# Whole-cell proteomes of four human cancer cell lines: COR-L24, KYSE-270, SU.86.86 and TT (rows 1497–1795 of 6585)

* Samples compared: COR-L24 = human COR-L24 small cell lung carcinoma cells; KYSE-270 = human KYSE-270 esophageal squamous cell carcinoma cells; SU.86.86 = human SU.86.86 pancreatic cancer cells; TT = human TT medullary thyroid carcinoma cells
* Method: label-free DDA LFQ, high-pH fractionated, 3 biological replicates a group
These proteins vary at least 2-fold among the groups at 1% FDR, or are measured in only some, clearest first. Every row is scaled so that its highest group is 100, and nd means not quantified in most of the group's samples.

| gene | protein name | COR-L24 | KYSE-270 | SU.86.86 | TT |
| --- | --- | --- | --- | --- | --- |
| DDX54 | ATP-dependent RNA helicase DDX54 | 27 | 100 | 64 | 18 |
| MYO1C | Unconventional myosin-Ic | 23 | 64 | 100 | 29 |
| ARHGEF7 | Rho guanine nucleotide exchange factor 7 | 100 | 10 | 10 | 58 |
| SELENOH | Selenoprotein H | 21 | 13 | 36 | 100 |
| SYNE1 | Nesprin-1 | 70 | 15 | 8 | 100 |
| SELENOT | Thioredoxin reductase-like selenoprotein T | 13 | 27 | 89 | 100 |
| EYA4 | Protein phosphatase EYA4 | 100 | nd | 6 | nd |
| PET100 | Protein PET100 homolog, mitochondrial | 11 | 21 | 31 | 100 |
| ID1 | DNA-binding protein inhibitor ID-1 | 100 | 9 | 10 | nd |
| UQCRC1 | Cytochrome b-c1 complex subunit 1, mitochondrial | 18 | 79 | 90 | 100 |
| TSPAN3 | Tetraspanin-3 | 100 | 6 | 15 | 38 |
| SLC17A5 | Sialin | 59 | 6 | 100 | 58 |
| GABARAP | Gamma-aminobutyric acid receptor-associated protein | 100 | 11 | 34 | 80 |
| WDR43 | WD repeat-containing protein 43 | 17 | 100 | 95 | 23 |
| KCNMA1 | Calcium-activated potassium channel subunit alpha-1 | 100 | nd | nd | 6 |
| TMEM248 | Transmembrane protein 248 | 100 | nd | 4 | nd |
| TTC5 | Tetratricopeptide repeat protein 5 | 100 | 8 | 59 | 44 |
| RIN1 | Ras and Rab interactor 1 | nd | 40 | 100 | 3 |
| SUOX | Sulfite oxidase, mitochondrial | 18 | 100 | 9 | 59 |
| PCDH1 | Protocadherin-1 | 13 | 5 | 100 | 77 |
| VPS26B | Vacuolar protein sorting-associated protein 26B | 78 | 11 | 30 | 100 |
| DNMT1 | DNA (cytosine-5)-methyltransferase 1 | 26 | 100 | 28 | 20 |
| KIAA0319L | Dyslexia-associated protein KIAA0319-like protein | 65 | 14 | 30 | 100 |
| LMO7 | LIM domain only protein 7 | 20 | 37 | 100 | 43 |
| LRP5 | Low-density lipoprotein receptor-related protein 5 | 40 | 5 | 39 | 100 |
| RB1 | Retinoblastoma-associated protein | 8 | nd | 100 | 31 |
| SLC25A35 | Solute carrier family 25 member 35 | 20 | 48 | 10 | 100 |
| CLMN | Calmin | 16 | 36 | 100 | 81 |
| TPI1 | Triosephosphate isomerase | 100 | 23 | 21 | 100 |
| DLGAP5 | Disks large-associated protein 5 | 100 | 28 | 37 | 10 |
| CAND2 | Cullin-associated NEDD8-dissociated protein 2 | 100 | 9 | nd | 84 |
| PTBP3 | Polypyrimidine tract-binding protein 3 | 23 | 100 | 59 | 19 |
| TUBA4A | Tubulin alpha-4A chain | 100 | 10 | 22 | 71 |
| MDN1 | Midasin | 28 | 73 | 100 | 21 |
| IPO13 | Importin-13 | 100 | 13 | 3 | 84 |
| OSBP | Oxysterol-binding protein 1 | 100 | 26 | 21 | 58 |
| LRIF1 | Ligand-dependent nuclear receptor-interacting factor 1 | 7 | 100 | 13 | 6 |
| GTF2E1 | General transcription factor IIE subunit 1 | 82 | 100 | 53 | 10 |
| MAPKAPK5 | MAP kinase-activated protein kinase 5 | 62 | nd | 11 | 100 |
| WIPF2 | WAS/WASL-interacting protein family member 2 | 65 | 16 | 26 | 100 |
| NOP16 | Nucleolar protein 16 | 15 | 100 | 54 | 43 |
| MRPS2 | Small ribosomal subunit protein uS2m | 16 | 100 | 99 | 46 |
| FKBP2 | Peptidyl-prolyl cis-trans isomerase FKBP2 | 21 | 19 | 41 | 100 |
| ARHGEF12 | Rho guanine nucleotide exchange factor 12 | 48 | 4 | 24 | 100 |
| C11orf98 | Uncharacterized protein C11orf98 | 14 | 72 | 78 | 100 |
| IFNGR1 | Interferon gamma receptor 1 | 100 | 18 | 46 | 5 |
| NQO2 | Ribosyldihydronicotinamide dehydrogenase [quinone] | 16 | 9 | nd | 100 |
| RWDD1 | RWD domain-containing protein 1 | 100 | 10 | 11 | 40 |
| DGAT1 | Diacylglycerol O-acyltransferase 1 | 14 | 13 | 28 | 100 |
| UQCRQ | Cytochrome b-c1 complex subunit 8 | 16 | 72 | 72 | 100 |
| GRAMD1C | Protein Aster-C | 14 | 100 | 33 | 10 |
| DISP2 | Protein dispatched homolog 2 | 8 | nd | nd | 100 |
| PRKACA | cAMP-dependent protein kinase catalytic subunit alpha | 100 | 19 | 20 | 46 |
| ABCB6 | ATP-binding cassette sub-family B member 6 | 100 | 10 | 51 | 56 |
| NOP53 | Ribosome biogenesis protein NOP53 | 17 | 70 | 53 | 100 |
| ZHX2 | Zinc fingers and homeoboxes protein 2 | 18 | 60 | 100 | 12 |
| DDAH2 | Putative hydrolase DDAH2 | 100 | 15 | 33 | 95 |
| CCDC137 | Coiled-coil domain-containing protein 137 | 20 | 100 | 51 | 13 |
| CC2D1A | Coiled-coil and C2 domain-containing protein 1A | 100 | 43 | 16 | 62 |
| TMEM94 | Transmembrane protein 94 | 100 | 32 | 3 | 3 |
| GMNN | Geminin | 97 | 100 | 7 | nd |
| WDR13 | WD repeat-containing protein 13 | 53 | 20 | 14 | 100 |
| ABHD12 | Lysophosphatidylserine lipase ABHD12 | 40 | 14 | 41 | 100 |
| PACS1 | Phosphofurin acidic cluster sorting protein 1 | 31 | 13 | 15 | 100 |
| RAP1A | Ras-related protein Rap-1A | 16 | 100 | 74 | 13 |
| S100A11 | Protein S100-A11 | 3 | 100 | 59 | nd |
| EFL1 | Elongation factor-like GTPase 1 | 100 | 20 | 14 | 34 |
| NARS2 | Asparaginyl-tRNA synthetase | 16 | 27 | 26 | 100 |
| HTATIP2 | Protein HTATIP2 | 16 | 16 | 100 | 28 |
| VAMP4 | Vesicle-associated membrane protein 4 | 16 | 13 | 22 | 100 |
| FAM114A2 | Protein FAM114A2 | 80 | 20 | 14 | 100 |
| HLCS | Biotin--protein ligase | 100 | 10 | 10 | 71 |
| PTPRS | Receptor-type tyrosine-protein phosphatase S | 100 | 7 | nd | 17 |
| ABAT | 4-aminobutyrate aminotransferase, mitochondrial | nd | 18 | 24 | 100 |
| CD55 | Complement decay-accelerating factor | 17 | 81 | 100 | 90 |
| G6PD | Glucose-6-phosphate 1-dehydrogenase | 100 | 23 | 72 | 26 |
| ROMO1 | Reactive oxygen species modulator 1 | 13 | 48 | 100 | 64 |
| WRAP73 | WD repeat-containing protein WRAP73 | 100 | 17 | 7 | nd |
| NSFL1C | NSFL1 cofactor p47 | 47 | 29 | 20 | 100 |
| COX6C | Cytochrome c oxidase subunit 6C | 17 | 100 | 73 | 79 |
| PIK3CA | Phosphatidylinositol 4,5-bisphosphate 3-kinase catalytic subunit alpha isoform | 100 | 21 | 9 | 11 |
| HSDL2 | Hydroxysteroid dehydrogenase-like protein 2 | 16 | 100 | 48 | 28 |
| TRIM33 | E3 ubiquitin-protein ligase TRIM33 | 57 | 100 | 68 | 18 |
| SCAPER | S phase cyclin A-associated protein in the endoplasmic reticulum | 100 | nd | 11 | 68 |
| NNT | NAD(P) transhydrogenase, mitochondrial | 41 | 54 | 20 | 100 |
| MIER1 | Mesoderm induction early response protein 1 | 100 | 51 | 39 | 11 |
| CTSS | Cathepsin S | nd | 6 | 100 | 52 |
| ARFGAP3 | ADP-ribosylation factor GTPase-activating protein 3 | 100 | 16 | 33 | 46 |
| KIF5C | Kinesin heavy chain isoform 5C | 100 | 13 | 2 | 62 |
| TMEM132A | Transmembrane protein 132A | 100 | 5 | 29 | 29 |
| SATB1 | DNA-binding protein SATB1 | 100 | 3 | 9 | 13 |
| WWC3 | Protein WWC3 | 100 | 23 | 4 | nd |
| OSBPL3 | Oxysterol-binding protein-related protein 3 | 100 | 18 | 31 | nd |
| TRAF6 | TNF receptor-associated factor 6 | 100 | 25 | 5 | 42 |
| CALD1 | Caldesmon | nd | 18 | 100 | 20 |
| KDM4A | Lysine-specific demethylase 4A | 100 | 62 | 8 | 28 |
| BROX | BRO1 domain-containing protein BROX | 69 | 34 | 18 | 100 |
| PIAS2 | E3 SUMO-protein ligase PIAS2 | 100 | 40 | 12 | 28 |
| ELL | RNA polymerase II elongation factor ELL | 10 | 100 | 60 | 14 |
| USP9X | Ubiquitin carboxyl-terminal hydrolase 9X | 100 | 22 | 21 | 64 |
| LIPG | Endothelial lipase | 9 | nd | 100 | nd |
| OSBPL11 | Oxysterol-binding protein-related protein 11 | 100 | 39 | 28 | 15 |
| SKA3 | Spindle and kinetochore-associated protein 3 | 100 | 90 | 23 | 7 |
| STEAP3 | Metalloreductase STEAP3 | 11 | 41 | 100 | 20 |
| MYO19 | Unconventional myosin-XIX | 35 | 9 | 100 | 55 |
| LAPTM4B | Lysosomal-associated transmembrane protein 4B | 100 | 9 | 30 | 37 |
| ATG9A | Autophagy-related protein 9A | 100 | 27 | 15 | 47 |
| POGLUT3 | Protein O-glucosyltransferase 3 | 66 | 18 | 100 | 26 |
| MALT1 | Mucosa-associated lymphoid tissue lymphoma translocation protein 1 | 100 | 7 | nd | 12 |
| FTL | Ferritin light chain | 100 | 22 | 52 | 10 |
| MAK16 | Protein MAK16 homolog | 43 | 100 | 83 | 20 |
| FAHD2A | Oxaloacetate tautomerase FAHD2A, mitochondrial | 87 | 100 | 68 | 13 |
| REEP6 | Receptor expression-enhancing protein 6 | 34 | 100 | 25 | 4 |
| NDUFAF2 | NADH dehydrogenase [ubiquinone] 1 alpha subcomplex assembly factor 2 | 18 | 100 | 82 | 44 |
| OGDHL | 2-oxoglutarate dehydrogenase-like, mitochondrial | 14 | 17 | nd | 100 |
| TMEM181 | Transmembrane protein 181 | 21 | 14 | 100 | 89 |
| RPF1 | Ribosome production factor 1 | 20 | 100 | 60 | 10 |
| CPNE8 | Copine-8 | 14 | 32 | 100 | 20 |
| DDX27 | Probable ATP-dependent RNA helicase DDX27 | 38 | 100 | 86 | 21 |
| PPP2R5A | Serine/threonine-protein phosphatase 2A 56 kDa regulatory subunit alpha isoform | 44 | 9 | 20 | 100 |
| PREP | Prolyl endopeptidase | 100 | 23 | 19 | 47 |
| IGSF8 | Immunoglobulin superfamily member 8 | 34 | 38 | 13 | 100 |
| PTK7 | Inactive tyrosine-protein kinase 7 | 100 | 68 | 21 | 22 |
| EDIL3 | EGF-like repeat and discoidin I-like domain-containing protein 3 | nd | 4 | 100 | 17 |
| ACVR1B | Activin receptor type-1B | 100 | 6 | nd | nd |
| PEX5 | Peroxisomal targeting signal 1 receptor | 90 | 82 | 10 | 100 |
| ELP3 | Elongator complex protein 3 | 100 | 51 | 15 | 22 |
| CEBPZ | CCAAT/enhancer-binding protein zeta | 23 | 96 | 100 | 22 |
| NME1 | Nucleoside diphosphate kinase A | 100 | 25 | 20 | 65 |
| GFM1 | Elongation factor G, mitochondrial | 18 | 100 | 52 | 42 |
| ARPC1B | Actin-related protein 2/3 complex subunit 1B | 16 | 48 | 100 | 43 |
| DOCK11 | Dedicator of cytokinesis protein 11 | 100 | 6 | nd | nd |
| GRAMD1A | Protein Aster-A | 15 | 5 | 100 | 28 |
| CA9 | Carbonic anhydrase 9 | 100 | 6 | nd | nd |
| ST3GAL6 | Type 2 lactosamine alpha-2,3-sialyltransferase | 27 | nd | 8 | 100 |
| CMBL | Carboxymethylenebutenolidase homolog | 32 | 15 | 15 | 100 |
| FAM117B | Protein FAM117B | 100 | nd | 6 | nd |
| DDX47 | Probable ATP-dependent RNA helicase DDX47 | 20 | 86 | 100 | 25 |
| JAG1 | Protein jagged-1 | 100 | 11 | 18 | 6 |
| REXO4 | RNA exonuclease 4 | 11 | 100 | 64 | 12 |
| CCDC124 | Coiled-coil domain-containing protein 124 | 59 | 43 | 19 | 100 |
| TARS3 | Threonine--tRNA ligase 2, cytoplasmic | 100 | 9 | 7 | 75 |
| PEG3 | Paternally-expressed gene 3 protein | nd | 5 | nd | 100 |
| HCK | Tyrosine-protein kinase HCK | 100 | 7 | nd | nd |
| CANX | Calnexin | 23 | 100 | 91 | 95 |
| FAF2 | FAS-associated factor 2 | 19 | 100 | 90 | 73 |
| AP3D1 | AP-3 complex subunit delta-1 | 100 | 18 | 44 | 85 |
| BCAS3 | BCAS3 microtubule associated cell migration factor | 100 | 20 | 6 | 12 |
| BACE1 | Beta-secretase 1 | 100 | nd | nd | 6 |
| AS3MT | Arsenite methyltransferase | 100 | 22 | nd | 5 |
| NUMBL | Numb-like protein | 19 | 29 | 100 | 10 |
| SLC67A1 | Solute carrier family 67 member A1 | 21 | 11 | 100 | 37 |
| NUCB1 | Nucleobindin-1 | 22 | 40 | 27 | 100 |
| MAGED2 | Melanoma-associated antigen D2 | 41 | 88 | 18 | 100 |
| RAB2B | Ras-related protein Rab-2B | 100 | 15 | 24 | 76 |
| LIMS1 | LIM and senescent cell antigen-like-containing domain protein 1 | 15 | 100 | 88 | 81 |
| PANX1 | Pannexin-1 | 13 | 12 | 100 | 8 |
| PRKCSH | Glucosidase 2 subunit beta | 22 | 100 | 42 | 66 |
| ACAD8 | Isobutyryl-CoA dehydrogenase, mitochondrial | 35 | 10 | 65 | 100 |
| POLR1E | DNA-directed RNA polymerase I subunit RPA49 | 18 | 100 | 62 | 28 |
| MGLL | Monoglyceride lipase | 7 | nd | 100 | nd |
| TOMM40L | Mitochondrial import receptor subunit TOM40B | 6 | 22 | 18 | 100 |
| MARF1 | Meiosis regulator and mRNA stability factor 1 | 48 | 8 | 3 | 100 |
| MTPN | Myotrophin | 100 | 14 | 19 | 58 |
| SYNJ2 | Synaptojanin-2 | 40 | 8 | 100 | 36 |
| HSPD1 | 60 kDa heat shock protein, mitochondrial | 36 | 63 | 100 | 22 |
| GALNS | N-acetylgalactosamine-6-sulfatase | 7 | 50 | 49 | 100 |
| LRIG2 | Leucine-rich repeats and immunoglobulin-like domains protein 2 | 89 | 100 | 6 | nd |
| PCK2 | Phosphoenolpyruvate carboxykinase [GTP], mitochondrial | 100 | 21 | 49 | 43 |
| FAIM | Fas apoptotic inhibitory molecule 1 | 100 | 41 | 9 | 23 |
| LONP2 | Lon protease homolog 2, peroxisomal | 13 | 35 | 32 | 100 |
| ATP2B4 | Plasma membrane calcium-transporting ATPase 4 | 79 | 100 | 8 | 30 |
| ICE2 | Little elongation complex subunit 2 | 11 | 100 | 6 | nd |
| ABCC1 | Multidrug resistance-associated protein 1 | 15 | 68 | 100 | 16 |
| CEP164 | Centrosomal protein of 164 kDa | 35 | 30 | 100 | 7 |
| TRAPPC10 | Trafficking protein particle complex subunit 10 | 81 | 7 | 23 | 100 |
| STIL | SCL-interrupting locus protein | 100 | 4 | nd | nd |
| MCF2L | Guanine nucleotide exchange factor DBS | 7 | 14 | nd | 100 |
| RBM28 | RNA-binding protein 28 | 21 | 100 | 74 | 33 |
| SEPTIN5 | Septin-5 | 100 | 21 | nd | 24 |
| QKI | KH domain-containing RNA-binding protein QKI | 12 | 49 | 100 | nd |
| EML3 | Echinoderm microtubule-associated protein-like 3 | 13 | 17 | 39 | 100 |
| CIAO2B | Cytosolic iron-sulfur assembly component 2B | 100 | 13 | 11 | 33 |
| UNC13B | Protein unc-13 homolog B | 3 | nd | nd | 100 |
| NUBPL | Iron-sulfur cluster transfer protein NUBPL | 100 | 11 | 49 | 75 |
| SCRN1 | Secernin-1 | 71 | 20 | 32 | 100 |
| HSPBP1 | Hsp70-binding protein 1 | 100 | 18 | 18 | 52 |
| OGFRL1 | Opioid growth factor receptor-like protein 1 | 100 | nd | 34 | 4 |
| TMEM9B | Transmembrane protein 9B | 100 | 5 | 65 | 72 |
| MRPS22 | Small ribosomal subunit protein mS22 | 19 | 100 | 63 | 34 |
| ELOVL2 | Very long chain fatty acid elongase 2 | nd | 4 | nd | 100 |
| NPM1 | Nucleophosmin | 13 | 100 | 53 | 29 |
| BSDC1 | BSD domain-containing protein 1 | 100 | 15 | 13 | 31 |
| SLC3A2 | Amino acid transporter heavy chain SLC3A2 | 21 | 100 | 87 | 16 |
| ANXA6 | Annexin A6 | 88 | 22 | 100 | 55 |
| HSPA13 | Heat shock 70 kDa protein 13 | 83 | 21 | 46 | 100 |
| CHCHD3 | MICOS complex subunit MIC19 | 21 | 45 | 100 | 68 |
| TPGS1 | Tubulin polyglutamylase complex subunit 1 | 100 | 7 | nd | 13 |
| WNK1 | Serine/threonine-protein kinase WNK1 | 100 | 19 | 32 | 42 |
| ASAP2 | Arf-GAP with SH3 domain, ANK repeat and PH domain-containing protein 2 | 100 | 21 | 12 | 1 |
| RDX | Radixin | 100 | 15 | 47 | 47 |
| NFU1 | NFU1 iron-sulfur cluster scaffold homolog, mitochondrial | 18 | 92 | 100 | 56 |
| UTP6 | U3 small nucleolar RNA-associated protein 6 homolog | 20 | 100 | 91 | 28 |
| UTP14A | U3 small nucleolar RNA-associated protein 14 homolog A | 19 | 100 | 48 | 25 |
| HMGB2 | High mobility group protein B2 | 100 | 17 | 34 | 38 |
| GPC1 | Glypican-1 | 60 | 100 | 30 | 18 |
| MYO1B | Unconventional myosin-Ib | 36 | 57 | 100 | 21 |
| APC | Adenomatous polyposis coli protein | 96 | 100 | 13 | 53 |
| CALM3/CALM2/CALM1 | Calmodulin-3 | 100 | 26 | 21 | 28 |
| TUFM | Elongation factor Tu, mitochondrial | 22 | 93 | 100 | 97 |
| CTSC | Dipeptidyl peptidase 1 | nd | 24 | 100 | 14 |
| C2CD3 | C2 domain-containing protein 3 | 100 | 14 | nd | 9 |
| NEIL2 | Endonuclease 8-like 2 | 40 | 100 | 8 | nd |
| PHKG2 | Phosphorylase b kinase gamma catalytic chain, liver/testis isoform | 9 | 18 | 6 | 100 |
| CBX6 | Chromobox protein homolog 6 | 13 | 35 | 47 | 100 |
| SCAMP3 | Secretory carrier-associated membrane protein 3 | 26 | 17 | 18 | 100 |
| MED13 | Mediator of RNA polymerase II transcription subunit 13 | 13 | 100 | 97 | 6 |
| COA3 | Cytochrome c oxidase assembly factor 3 homolog, mitochondrial | 18 | 61 | 38 | 100 |
| DNTTIP2 | Deoxynucleotidyltransferase terminal-interacting protein 2 | 21 | 100 | 75 | 17 |
| RFX7 | DNA-binding protein RFX7 | nd | 100 | 7 | 21 |
| CYB5B | Cytochrome b5 type B | 15 | 45 | 100 | 59 |
| CBR4 | 3-oxoacyl-[acyl-carrier-protein] reductase | 10 | 100 | 51 | 58 |
| SLC12A7 | Solute carrier family 12 member 7 | 44 | 100 | 22 | 30 |
| HYI | Putative hydroxypyruvate isomerase | 100 | nd | 14 | 16 |
| CBLB | E3 ubiquitin-protein ligase CBL-B | 100 | nd | 7 | 4 |
| ZNF280C | Zinc finger protein 280C | 16 | 100 | 50 | 24 |
| BLM | RecQ-like DNA helicase BLM | 47 | 75 | 100 | 18 |
| GMPPA | Mannose-1-phosphate guanylyltransferase regulatory subunit alpha | 63 | 18 | 60 | 100 |
| CLGN | Calmegin | 100 | 8 | 30 | 22 |
| ADAM15 | Disintegrin and metalloproteinase domain-containing protein 15 | 18 | 23 | 100 | 69 |
| CADM1 | Cell adhesion molecule 1 | 100 | 13 | nd | 21 |
| PPM1H | Protein phosphatase 1H | 56 | 8 | 13 | 100 |
| STAM2 | Signal transducing adapter molecule 2 | 100 | 15 | 51 | 40 |
| CASP8 | Caspase-8 | nd | 23 | 100 | 9 |
| CARS1 | Cysteine--tRNA ligase, cytoplasmic | 100 | 17 | 42 | 31 |
| KMT5C | Histone-lysine N-methyltransferase KMT5C | 100 | 24 | 4 | 8 |
| NIBAN1 | Protein Niban 1 | 100 | 19 | 17 | nd |
| ATP5PB | ATP synthase peripheral stalk subunit b, mitochondrial | 27 | 40 | 21 | 100 |
| CBX8 | Chromobox protein homolog 8 | 63 | 47 | 19 | 100 |
| ENDOG | Endonuclease G, mitochondrial | 70 | 100 | 34 | 7 |
| KLHDC4 | Kelch domain-containing protein 4 | 13 | 10 | 11 | 100 |
| LASP1 | LIM and SH3 domain protein 1 | 36 | 22 | 100 | 41 |
| NT5DC2 | 5'-nucleotidase domain-containing protein 2 | 84 | 18 | 100 | 19 |
| DCK | Deoxycytidine kinase | 69 | 17 | 58 | 100 |
| MROH1 | Maestro heat-like repeat-containing protein family member 1 | 100 | 8 | 10 | 71 |
| MAN2A1 | Alpha-mannosidase 2 | 22 | 55 | 100 | 17 |
| TWNK | Twinkle mtDNA helicase | 5 | 100 | 46 | 24 |
| SDCBP | Syntenin-1 | 74 | 19 | 100 | 17 |
| MPP2 | MAGUK p55 subfamily member 2 | 12 | 37 | nd | 100 |
| SUGP2 | SURP and G-patch domain-containing protein 2 | 100 | 22 | 33 | 55 |
| VAV2 | Guanine nucleotide exchange factor VAV2 | 100 | 10 | 11 | nd |
| CHMP1A | Charged multivesicular body protein 1a | 14 | 24 | 20 | 100 |
| RBPMS | RNA-binding protein with multiple splicing | nd | 100 | 4 | 7 |
| CROT | Peroxisomal carnitine O-octanoyltransferase | 6 | nd | 21 | 100 |
| KLHL14 | Kelch-like protein 14 | 100 | nd | nd | 7 |
| IFT70A/IFT70B | Intraflagellar transport protein 70A | 100 | 8 | nd | 3 |
| PSME3 | Proteasome activator complex subunit 3 | 23 | 100 | 85 | 24 |
| BYSL | Bystin | 20 | 70 | 100 | 20 |
| GGCT | Gamma-glutamylcyclotransferase | 100 | 30 | 17 | 25 |
| CERS2 | Ceramide synthase 2 | 9 | 17 | 49 | 100 |
| PAFAH1B2 | Platelet-activating factor acetylhydrolase IB subunit alpha2 | 72 | 14 | 29 | 100 |
| SCRN3 | Secernin-3 | 100 | nd | 6 | 77 |
| TBCEL | Tubulin-specific chaperone cofactor E-like protein | 100 | nd | 11 | 32 |
| ATP9A | Probable phospholipid-transporting ATPase IIA | 54 | 30 | 16 | 100 |
| MRPS35 | Small ribosomal subunit protein mS35 | 21 | 80 | 100 | 43 |
| NIP7 | 60S ribosome subunit biogenesis protein NIP7 homolog | 12 | 100 | 45 | 9 |
| ENPP4 | Bis(5'-adenosyl)-triphosphatase ENPP4 | 100 | 16 | 13 | 41 |
| KYAT1 | Kynurenine--oxoglutarate transaminase 1 | 100 | 7 | nd | 17 |
| PITX2 | Pituitary homeobox 2 | 8 | 23 | nd | 100 |
| PIKFYVE | 1-phosphatidylinositol 3-phosphate 5-kinase | 86 | 15 | 47 | 100 |
| EXOSC6 | Exosome complex component MTR3 | 15 | 100 | 52 | 20 |
| FBN2 | Fibrillin-2 | 3 | 100 | nd | nd |
| APMAP | Adipocyte plasma membrane-associated protein | 24 | 64 | 32 | 100 |
| GOLGA1 | Golgin subfamily A member 1 | 13 | 100 | 49 | 30 |
| C18orf21 | UPF0711 protein C18orf21 | 11 | 100 | 10 | nd |
| SELENOS | Selenoprotein S | 16 | 33 | 100 | 66 |
| NEPRO | Nucleolus and neural progenitor protein | 30 | 100 | 70 | 14 |
| DDX28 | Probable ATP-dependent RNA helicase DDX28 | 16 | 100 | 91 | 40 |
| TPM4 | Tropomyosin alpha-4 chain | 49 | 100 | 60 | 22 |
| GSDME | Gasdermin-E | 100 | 21 | 17 | nd |
| SPAG9 | C-Jun-amino-terminal kinase-interacting protein 4 | 89 | 23 | 35 | 100 |
| MGST3 | Glutathione S-transferase 3, mitochondrial | 15 | 36 | 37 | 100 |
| NUDT1 | Oxidized purine nucleoside triphosphate hydrolase | 100 | 22 | 12 | 38 |
| SRI | Sorcin | 20 | 26 | 21 | 100 |
| PHKB | Phosphorylase b kinase regulatory subunit beta | 17 | 19 | 12 | 100 |
| ACLY | ATP-citrate synthase | 100 | 42 | 21 | 67 |
| TUBB4A | Tubulin beta-4A chain | 100 | 47 | 13 | 78 |
| MYO1D | Unconventional myosin-Id | 24 | 71 | 62 | 100 |
| TNFRSF10B | Tumor necrosis factor receptor superfamily member 10B | nd | 27 | 100 | 1 |
| CHMP2B | Charged multivesicular body protein 2b | 100 | 14 | 62 | 92 |
| CAT | Catalase | 25 | 88 | 45 | 100 |
| TMEM68 | DGAT1/2-independent enzyme synthesizing storage lipids | 100 | 16 | 25 | 30 |
| HEATR1 | HEAT repeat-containing protein 1 | 24 | 100 | 96 | 35 |
| PEPD | Xaa-Pro dipeptidase | 89 | 22 | 52 | 100 |
| VWA2 | von Willebrand factor A domain-containing protein 2 | 100 | 19 | nd | 5 |
| SAE1 | SUMO-activating enzyme subunit 1 | 100 | 20 | 83 | 83 |
| PLPP2 | Phospholipid phosphatase 2 | nd | 81 | 100 | 4 |
| HS1BP3 | HCLS1-binding protein 3 | 100 | 41 | 15 | 61 |
| DENND4A | C-myc promoter-binding protein | 100 | 4 | 3 | 34 |